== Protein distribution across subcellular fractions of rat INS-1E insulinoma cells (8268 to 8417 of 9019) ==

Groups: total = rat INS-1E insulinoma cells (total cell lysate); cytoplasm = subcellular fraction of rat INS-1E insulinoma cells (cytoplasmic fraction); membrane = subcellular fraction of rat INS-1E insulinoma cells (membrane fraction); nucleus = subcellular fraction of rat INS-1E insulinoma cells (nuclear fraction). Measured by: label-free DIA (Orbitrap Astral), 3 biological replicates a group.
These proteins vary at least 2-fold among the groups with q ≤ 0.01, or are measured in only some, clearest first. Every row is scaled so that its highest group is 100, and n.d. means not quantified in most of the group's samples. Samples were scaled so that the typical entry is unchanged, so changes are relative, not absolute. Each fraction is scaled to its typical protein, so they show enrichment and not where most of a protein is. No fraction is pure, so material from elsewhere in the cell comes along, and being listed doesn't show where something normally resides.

gene name	total	cytoplasm	membrane	nucleus
Mfsd14a	36	n.d.	100	37
Ubp1	55	39	67	100
S100a10	31	100	n.d.	n.d.
Wdr73	37	100	n.d.	n.d.
Tmem117	41	n.d.	100	45
Timmdc1	42	n.d.	99	100
Col3a1	23	n.d.	100	n.d.
Resf1	39	n.d.	63	100
Slc5a6	38	n.d.	100	70
Mrpl13	46	n.d.	100	40
Cygb	34	100	n.d.	n.d.
Xk	41	n.d.	84	100
Sar1a	100	81	23	29
Pms2	78	100	52	40
Plin3	40	100	n.d.	n.d.
Phlda1	45	100	n.d.	n.d.
Egln1	35	100	n.d.	n.d.
Adgrb1	37	n.d.	85	100
Eef2kmt	33	100	n.d.	n.d.
Ddhd1	69	100	40	78
Klf10	54	n.d.	100	31
Gem	55	100	33	43
Naa38	58	100	71	35
Ankib1	79	37	100	77
Yod1	41	100	n.d.	n.d.
Nrxn2	46	n.d.	69	100
Pyroxd1	39	100	n.d.	n.d.
Ap1s1	48	32	50	100
Arhgap22	52	44	62	100
Pask	34	100	n.d.	n.d.
Fbxo5	53	100	38	n.d.
Carns1	34	100	n.d.	n.d.
Tent5a	58	45	85	100
Dnajb2	43	100	42	57
Polr3a	85	100	76	47
Zzz3	45	n.d.	100	92
Tarbp1	40	100	n.d.	n.d.
Etnk2	32	100	n.d.	n.d.
A0ABK0LPG7	35	n.d.	57	100
Klf5	32	n.d.	100	75
Rpl23	51	38	71	100
Gnptab	65	n.d.	100	37
Fbxl14	54	33	100	71
Znf367	26	n.d.	100	64
Sh3rf1	48	100	n.d.	n.d.
Smtn	56	42	100	86
Rps6	60	38	64	100
Rnf7	35	100	n.d.	n.d.
Mrpl42	47	n.d.	100	43
Bivm	51	100	38	84
Spns2	23	n.d.	41	100
Kcnq2	44	n.d.	95	100
Rab3il1	42	100	n.d.	n.d.
Tsr1	54	100	42	78
Wdr19	68	94	100	43
Cachd1	45	n.d.	83	100
Chic2	36	n.d.	45	100
Txn2	41	n.d.	100	26
Pde4c	38	100	n.d.	n.d.
Trim56	65	42	100	98
Them7	26	n.d.	100	26
Taf12	52	36	80	100
Znrf2	100	56	31	24
Lrig2	46	n.d.	100	57
Fbn1	37	100	n.d.	n.d.
Trappc9	43	48	51	100
Tmem18	35	n.d.	100	42
Tmem128	35	n.d.	100	n.d.
Setmar	32	100	n.d.	n.d.
Mmadhc	41	31	100	n.d.
Skil	36	n.d.	84	100
Adgrl3	48	n.d.	58	100
Prok2	34	n.d.	100	74
Xpo4	63	51	100	39
F8	32	n.d.	38	100
Slc1a2	40	n.d.	100	73
Abcc5	41	n.d.	100	49
Tdp2	83	100	75	38
Thumpd2	51	100	48	n.d.
P3h3	35	n.d.	82	100
Parp14	61	100	40	76
Pithd1	62	79	100	36
Myo9a	56	95	40	100
Gtf3a	31	100	n.d.	51
Cadps2	100	54	87	43
C9h6orf132	50	42	100	42
Ccdc90b	67	n.d.	100	36
Cxcl12	42	n.d.	100	37
Dipk1a	49	n.d.	100	47
Syncrip	56	43	100	97
Fancf	35	53	38	100
Slc25a30	37	n.d.	100	50
Sdc2	33	n.d.	100	61
Lrrc24	45	n.d.	100	38
Htatsf1	74	40	100	79
Slc17a7	54	n.d.	100	42
Cmtr2	63	100	40	57
Slc25a28	42	n.d.	100	33
Trpa1	47	n.d.	100	78
Chst10	37	n.d.	100	51
Fsip1	37	100	n.d.	n.d.
Dcbld1	78	28	100	87
Srpk1	61	45	91	100
Rims3	54	100	44	42
Ctns	43	n.d.	73	100
Adcy6	48	n.d.	92	100
Ptgr1	38	100	n.d.	n.d.
Phldb1	63	100	43	65
Agap1	47	57	51	100
Olfm2	41	n.d.	51	100
Ythdf2	50	40	100	42
Srpk2	50	45	93	100
Ppm1k	42	n.d.	100	39
Bacc1	43	42	100	60
Atp13a2	34	n.d.	100	46
Shq1	39	100	n.d.	n.d.
Mical2	42	n.d.	100	55
Phospho2	38	100	n.d.	n.d.
Nipa2	32	n.d.	100	52
Ndufa1	50	100	n.d.	39
Usp25	36	100	n.d.	n.d.
Zfhx2	45	50	71	100
Slc25a33	39	n.d.	100	72
Galnt3	41	n.d.	100	50
Vps13c	97	60	100	43
Pinx1	39	n.d.	35	100
Atf7ip2	27	n.d.	n.d.	100
Pde8b	n.d.	n.d.	31	100
Bpnt1	39	100	n.d.	n.d.
Wbp4	73	96	100	40
Nanp	44	100	n.d.	n.d.
Gpbp1	64	36	100	71
Ggta1	39	n.d.	62	100
Stoml1	38	n.d.	100	48
Mgat3	43	n.d.	100	65
Zfp14	34	n.d.	n.d.	100
Zfp113	42	n.d.	100	69
Dact1	43	100	32	51
Kcna2	36	n.d.	100	39
Evc	42	n.d.	100	51
Hfe	48	n.d.	100	56
Vps45	76	100	87	47
Mettl23	68	100	52	26
Zfp280b	55	41	100	39
B3galt2	47	n.d.	100	57
Ptges3l	39	100	n.d.	n.d.
Supt7l	78	76	100	34
St3gal5	46	n.d.	100	47
Stil	45	100	n.d.	35
Zfp3	50	n.d.	100	62